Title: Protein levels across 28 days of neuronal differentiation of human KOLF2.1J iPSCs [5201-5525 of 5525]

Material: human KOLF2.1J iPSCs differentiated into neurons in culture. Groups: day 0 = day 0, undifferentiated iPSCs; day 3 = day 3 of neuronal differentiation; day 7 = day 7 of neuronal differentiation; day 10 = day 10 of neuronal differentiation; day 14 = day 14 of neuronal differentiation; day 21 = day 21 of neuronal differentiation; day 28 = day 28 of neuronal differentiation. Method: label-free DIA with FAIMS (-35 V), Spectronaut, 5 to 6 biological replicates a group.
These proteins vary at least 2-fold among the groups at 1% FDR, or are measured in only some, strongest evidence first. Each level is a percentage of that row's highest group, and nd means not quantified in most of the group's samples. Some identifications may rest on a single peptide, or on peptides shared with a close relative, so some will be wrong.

symbol,day 0,day 3,day 7,day 10,day 14,day 21,day 28
ZNF521,71,100,68,58,44,47,48
NUCB1,82,85,62,79,79,100,38
ELOC,84,71,43,82,100,76,55
STARD3NL,44,73,100,76,55,66,65
NIPSNAP2,33,65,68,77,82,72,100
GPSM2,32,100,nd,nd,nd,nd,nd
GSTA4,38,100,30,61,80,88,79
HTRA2,35,54,58,67,100,65,85
WHR1,100,84,49,40,54,56,50
SRSF4,49,65,78,98,86,85,100
TPT1,100,61,43,67,48,48,49
ADPRH,100,34,nd,nd,nd,nd,nd
RBM41,100,58,37,nd,nd,nd,nd
DIMT1,38,43,100,nd,nd,nd,nd
COX5A,37,45,43,69,76,76,100
GUSB,48,86,100,nd,nd,nd,nd
UCKL1,43,44,48,67,73,88,100
FAM117B,80,43,47,65,75,88,100
ZNF90,100,42,nd,nd,nd,nd,nd
PRIM1,45,39,43,76,93,99,100
NFKB2,57,100,37,39,34,nd,nd
IFRD2,100,38,nd,nd,nd,nd,nd
DNAAF2,100,43,nd,50,nd,35,nd
CDCA5,100,44,nd,nd,nd,nd,nd
SH3RF3,nd,nd,nd,nd,37,39,100
MAN2C1,95,76,69,28,31,49,100
PPP2R5C,49,74,56,85,100,84,68
PTGS1,nd,100,69,48,40,70,nd
HEXIM2,91,35,nd,70,100,92,nd
TAF2,83,100,49,nd,nd,nd,nd
ODC1,39,100,38,nd,nd,nd,nd
CCNY,39,88,93,83,100,93,98
TAF5,72,88,100,64,46,49,45
LIN54,44,100,31,57,36,nd,34
RHBDF2,100,36,nd,nd,nd,nd,nd
ACAA2,65,100,65,64,56,46,59
TST,48,100,74,52,54,56,48
CEP85L,58,45,33,51,94,100,85
PANK1,67,41,71,77,90,100,92
PXK,56,71,40,76,77,96,100
MED20,82,93,100,93,85,68,45
DENND5A,50,100,79,74,72,83,32
SPIN2A/SPIN2B,71,56,33,61,85,91,100
TSNAX,91,80,81,100,80,72,38
PCNT,52,100,97,57,45,nd,50
JAK1,78,42,48,60,82,100,68
ZFP36L1,100,65,29,33,47,57,33
YAF2,nd,100,69,59,41,47,75
SDAD1,93,100,61,47,42,33,41
SLC35B2,71,91,100,63,42,47,nd
FBN3,100,34,nd,nd,nd,nd,nd
PLPP6,44,58,80,81,100,100,93
TOR1B,100,67,75,55,49,44,nd
COX20,69,49,75,59,67,75,100
RNF25,99,31,64,68,100,67,70
AKIRIN2,100,40,nd,nd,nd,nd,nd
MRPL1,50,55,57,68,100,65,66
PHAF1,43,86,98,88,100,98,84
PLEKHG4B,100,43,nd,nd,nd,nd,nd
FIZ1,79,100,71,69,65,49,35
ERCC6L,100,85,41,37,41,32,52
SRSF10,85,100,57,42,39,41,51
CMBL,100,81,96,76,52,47,53
ZBTB17,45,100,89,60,50,nd,nd
CD47,nd,nd,100,97,92,73,36
GSTK1,51,100,70,77,66,60,45
SLC2A10,100,39,nd,nd,nd,nd,nd
ITPR1,68,100,65,33,nd,nd,nd
TAX1BP3,95,78,65,81,80,100,43
ZNF24,94,100,66,58,54,44,nd
FASTK,100,44,nd,nd,nd,nd,nd
NWD2,nd,nd,nd,41,91,73,100
SYT6,100,nd,nd,42,42,40,nd
CDYL,69,100,61,40,43,50,nd
KIAA0586,100,44,nd,nd,nd,nd,nd
TACO1,100,97,64,52,44,45,56
ZNF595,100,33,nd,nd,nd,nd,nd
OPHN1,nd,nd,nd,46,66,77,100
MRPS14,61,50,78,100,86,79,54
CDC45,40,100,nd,nd,nd,nd,nd
PHKA2,100,80,49,50,74,76,93
PRTFDC1,44,76,46,60,64,67,100
ZNF784,100,67,83,63,45,42,nd
TMEM33,100,50,63,36,65,64,59
MTR,51,100,32,57,55,52,55
MIF,63,67,45,82,100,91,81
CDT1,100,43,nd,nd,nd,nd,nd
RICTOR,45,58,71,82,100,85,62
CHSY1,64,72,79,62,42,36,100
IFT81,100,59,37,67,40,39,53
MICU2,100,76,44,76,73,40,68
SRSF6,50,48,85,73,57,85,100
CWC15,100,92,59,61,48,48,42
ZNF302,33,85,100,64,51,36,nd
MT-ND1,34,nd,53,31,100,56,nd
DEPDC5,39,65,42,88,68,100,86
PTDSS1,69,77,58,49,71,100,69
HSPE1,60,47,49,97,100,77,58
CUL7,52,100,49,48,52,52,52
SENP1,58,100,53,64,45,41,nd
ABHD17C,nd,nd,nd,46,62,100,80
SEMA4F,nd,nd,nd,34,nd,100,nd
POLR2I,100,83,56,63,63,60,44
TBL1XR1,98,100,91,66,48,71,66
RIC8B,93,57,49,44,57,54,100
LSM14A,100,72,53,46,40,55,62
ZNF766,100,48,32,nd,nd,nd,nd
ANAPC2,100,88,58,56,47,63,69
AADAT,48,64,79,79,100,98,43
FOXK1,33,100,59,40,58,39,nd
STAM2,49,51,68,100,87,89,78
MT-CO2,45,58,100,80,82,89,86
RPL29,100,59,46,43,67,68,66
PAN3,100,52,42,64,59,52,34
C2orf49,100,37,nd,nd,nd,nd,nd
GRM4,100,83,58,34,37,52,71
MEGF10,46,78,100,66,86,93,78
ORC1,58,60,42,100,78,70,78
PPP1R11,77,52,48,97,87,100,97
FANCE,48,100,nd,nd,nd,nd,nd
RNF10,85,50,38,87,100,97,nd
ZNF264,91,100,86,92,58,41,nd
HS1BP3,66,91,64,90,100,64,44
ROMO1,69,73,100,87,67,66,48
ANGEL2,83,89,63,74,100,76,50
NME1,66,55,43,74,100,76,93
YJU2B,49,100,88,69,80,64,53
LAMP1,100,90,52,51,48,59,47
MORC3,100,99,75,68,48,49,nd
DNAJC14,nd,100,35,nd,nd,nd,nd
APLF,81,100,41,nd,nd,nd,nd
TEDC2,100,42,nd,nd,nd,nd,nd
MELTF,nd,69,57,42,47,100,60
KMT2C,36,54,100,nd,nd,nd,nd
TLE5,79,46,nd,63,65,74,100
MSL1,45,44,72,55,68,100,41
DIABLO,51,48,62,79,100,70,81
SNX13,63,100,38,82,67,88,90
STAT6,100,34,nd,nd,nd,nd,nd
GRK5,nd,59,96,100,88,90,76
COMMD9,37,61,36,67,92,100,52
PSAP,55,43,56,73,84,87,100
JPT2,100,65,43,70,46,57,58
INO80E,53,44,75,75,79,100,55
ASB1,100,50,nd,41,nd,61,52
VLDLR,50,43,100,86,92,47,43
OCIAD1,100,61,63,54,59,58,48
KRR1,100,85,81,69,58,57,35
ATG9A,79,66,54,46,54,71,100
OTUD4,100,57,37,41,46,40,38
MAP3K1,100,99,74,47,41,45,51
BCL7A,nd,100,82,73,56,51,47
ZNF143,100,96,36,nd,nd,nd,nd
ELP5,100,70,52,38,34,36,34
MFSD8,98,100,37,nd,nd,nd,nd
SHROOM2,100,67,76,47,58,57,42
CELSR1,100,43,nd,nd,nd,nd,nd
EEF1E1,92,66,50,78,100,83,72
CEP76,97,100,62,78,48,48,nd
FNTB,55,61,47,69,100,92,64
DMXL1,71,46,64,100,82,88,90
FBXO17,100,40,nd,nd,nd,nd,nd
PLEKHA8,38,58,60,66,66,73,100
MAP4K2,100,74,62,52,43,71,67
MTSS2,43,57,74,73,63,91,100
MED26,94,100,48,37,74,73,65
RRAGA,39,62,100,90,83,91,89
TPRKB,97,100,50,66,65,59,46
BAP1,69,100,71,78,74,70,49
ANKRD11,91,100,79,61,57,49,66
CCDC186,83,37,nd,100,nd,nd,nd
ZBTB48,100,71,58,45,49,46,nd
ZCCHC14,100,95,65,57,40,42,42
ZNF101,100,40,nd,nd,nd,nd,nd
PPIG,100,97,58,44,47,59,46
RPL36A,100,45,73,82,76,76,79
CENPM,nd,39,nd,nd,100,83,nd
FAM118B,85,57,66,88,100,85,37
SMAP,94,100,75,88,56,48,54
B4GALT3,91,69,75,57,39,64,100
ZNF490,37,42,60,83,100,97,nd
FLVCR1,99,72,71,61,54,48,100
ENTPD4,45,100,64,63,65,60,nd
CPNE8,100,42,nd,nd,nd,nd,nd
C9orf72,63,97,45,83,100,76,67
NUDT12,69,100,73,73,66,47,nd
SCRN3,50,58,72,94,83,96,100
TMT1B,57,43,68,89,100,92,nd
ZNF324,37,65,100,77,68,57,nd
NAPRT,100,93,82,60,60,59,50
EPB41L4B,100,47,70,47,47,41,nd
GID4,78,94,100,89,67,41,57
NRP2,49,88,100,43,56,47,78
NET1,100,49,nd,nd,nd,nd,nd
ZSWIM8,42,80,100,78,88,88,98
HEATR6,92,100,73,61,52,44,49
PIP5KL1,nd,nd,nd,nd,46,81,100
RIDA,99,100,43,70,71,64,62
DNAJA4,45,85,94,97,100,97,73
PLA2G6,100,52,42,44,45,38,45
GBE1,50,82,99,54,50,67,100
LCORL,39,43,70,85,100,84,75
HMOX2,90,49,63,66,75,93,100
SELENOO,58,100,62,55,44,51,45
MSRA,45,100,78,66,75,66,nd
DNAJB6,100,39,nd,nd,nd,nd,nd
CCNJ,58,100,61,37,nd,nd,nd
SURF4,51,70,100,50,49,52,86
RPL36,100,76,42,64,70,44,48
VPS25,45,58,50,79,100,95,76
PSME2,100,68,44,63,65,54,40
CELF2,63,100,84,68,59,55,43
GRK6,57,41,75,77,95,100,75
GCNT2,68,40,38,69,82,70,100
SLC12A6,39,79,80,76,100,81,87
PIGQ,49,68,82,87,83,100,71
EURL,100,48,nd,nd,nd,nd,nd
DOLPP1,40,56,100,77,98,77,53
SETD9,86,70,50,73,87,100,79
CALM1/CALM2/CALM3,41,51,50,88,95,100,44
KLHL11,50,71,67,92,100,85,76
GOLM2,90,50,67,79,77,100,91
GCNT2,100,44,54,nd,nd,nd,nd
PSMD8,100,67,46,69,79,69,66
BCLAF3,44,60,100,61,72,96,92
MRPL33,84,79,65,92,100,72,45
G2E3,100,46,nd,nd,nd,nd,nd
ATP5PB,52,49,74,65,88,92,100
XYLB,87,100,nd,41,57,nd,72
CNST,100,60,42,49,63,90,93
CRY1,100,75,84,59,60,54,49
DEF6,100,43,nd,nd,nd,nd,nd
RFLNB,100,38,nd,nd,nd,nd,nd
TOR3A,57,51,47,63,60,100,92
KDM8,79,100,69,61,72,63,45
TCF20,87,100,76,48,54,58,51
XIAP,100,44,45,62,49,50,81
SLC35F3,nd,nd,79,100,22,40,92
KLHL4,75,100,43,38,nd,nd,nd
TSG101,47,68,70,81,73,80,100
ORC5,93,100,67,44,52,41,62
C3orf33,39,52,nd,nd,41,94,100
USF2,100,82,73,81,41,57,nd
NFU1,100,84,61,87,80,73,48
H3BN98,nd,nd,100,42,71,78,nd
SKIC8,77,100,98,98,81,76,49
PSRC1,100,70,77,56,79,54,40
TBCA,78,73,51,49,52,61,100
SKP1,100,84,46,59,54,58,54
SMARCA2,nd,100,48,nd,nd,nd,nd
BZW1,100,87,50,62,57,62,44
FAM107B,42,54,67,94,100,90,63
DCP2,100,63,47,56,57,59,56
RBBP5,44,100,85,59,62,41,nd
DUSP11,100,81,71,68,39,62,82
TFAP4,100,44,nd,nd,nd,nd,nd
PBRM1,55,99,84,57,46,51,100
MUL1,100,75,94,57,44,64,42
RER1,59,40,100,41,65,81,85
RPL21,100,98,92,67,60,62,45
ABCB7,61,51,100,74,48,78,76
C15orf39,100,46,nd,nd,nd,nd,nd
RAB11FIP4,100,46,nd,nd,nd,nd,nd
MTERF4,90,100,69,56,49,55,67
RFXAP,100,60,52,57,48,52,45
CPSF4,100,93,78,60,47,41,91
C17orf75,70,100,54,61,48,45,48
WDR35,100,61,54,61,42,64,74
CDK17,79,100,44,51,45,61,49
NCOA2,54,100,76,84,70,56,46
PRPF31,87,100,75,66,61,48,51
KCTD6,83,100,41,43,nd,67,nd
EMC10,100,88,62,45,47,63,78
TRAPPC5,77,47,67,89,89,100,70
CENPVL3,61,100,99,85,nd,48,nd
RABAC1,100,51,52,54,51,57,44
MARF1,86,100,46,61,nd,nd,nd
CLSPN,100,42,nd,nd,nd,nd,nd
MRPL2,47,64,85,58,58,56,100
DNAL1,49,63,43,100,82,68,64
LPCAT3,65,57,86,70,100,77,50
SLC4A2,89,57,100,64,50,54,62
GYG1,70,78,86,54,43,46,100
ABCC1,100,77,72,48,60,68,79
RERE,70,100,65,44,42,48,51
CHST12,64,86,100,nd,nd,47,nd
PIN4,81,94,100,72,83,48,62
YY1AP1,100,45,nd,nd,nd,nd,nd
ALG3,63,61,100,48,71,61,nd
PGRMC1,44,72,96,64,82,62,100
SLC49A4,100,75,nd,59,43,44,82
PFDN6,48,62,87,89,100,89,81
DNAAF9,90,46,67,66,100,77,56
RHBDD3,100,60,68,44,57,53,67
DIP2A,49,67,55,81,92,100,85
ATG13,70,52,48,49,65,100,92
MFSD14A,69,100,44,nd,nd,nd,nd
BMPR1A,78,49,80,73,61,71,100
INO80B,100,49,nd,nd,nd,nd,nd
MAPKBP1,48,100,58,nd,nd,nd,nd
PPP4R3B,58,67,46,49,53,60,100
PRCC,100,81,48,65,70,55,57
TSC22D4,55,71,63,92,82,46,100
TRNAU1AP,91,100,72,56,45,46,66
ARPP19,57,48,75,64,75,100,72
DXO,100,96,46,48,nd,nd,nd
NLGN1,nd,65,100,nd,nd,46,nd
DCAF6,53,100,65,63,62,47,nd
MEMO1,100,73,48,53,52,51,63
IFT25,50,59,49,57,59,52,100
TIMM13,100,78,49,76,53,70,66
CLK1,59,100,90,61,47,69,nd
WASHC3,46,100,70,57,58,50,nd
MRPL3,100,98,95,71,51,47,63
DAXX,100,52,50,nd,nd,nd,nd
NDUFB6,55,50,92,50,49,73,100
ZNF777,nd,69,100,71,55,50,nd
WAC,100,92,56,78,50,60,49
TIMM23/TIMM23B,97,66,100,73,56,80,50
TAF5L,49,100,83,74,81,78,nd
CPLX2,nd,61,74,100,90,77,75
PNKD,100,75,nd,nd,nd,nd,nd
SORBS3,100,77,nd,nd,nd,nd,nd
HERC6,100,76,71,nd,nd,nd,nd
NANOGP8/NANOGP1/NANOG,100,nd,nd,nd,nd,nd,nd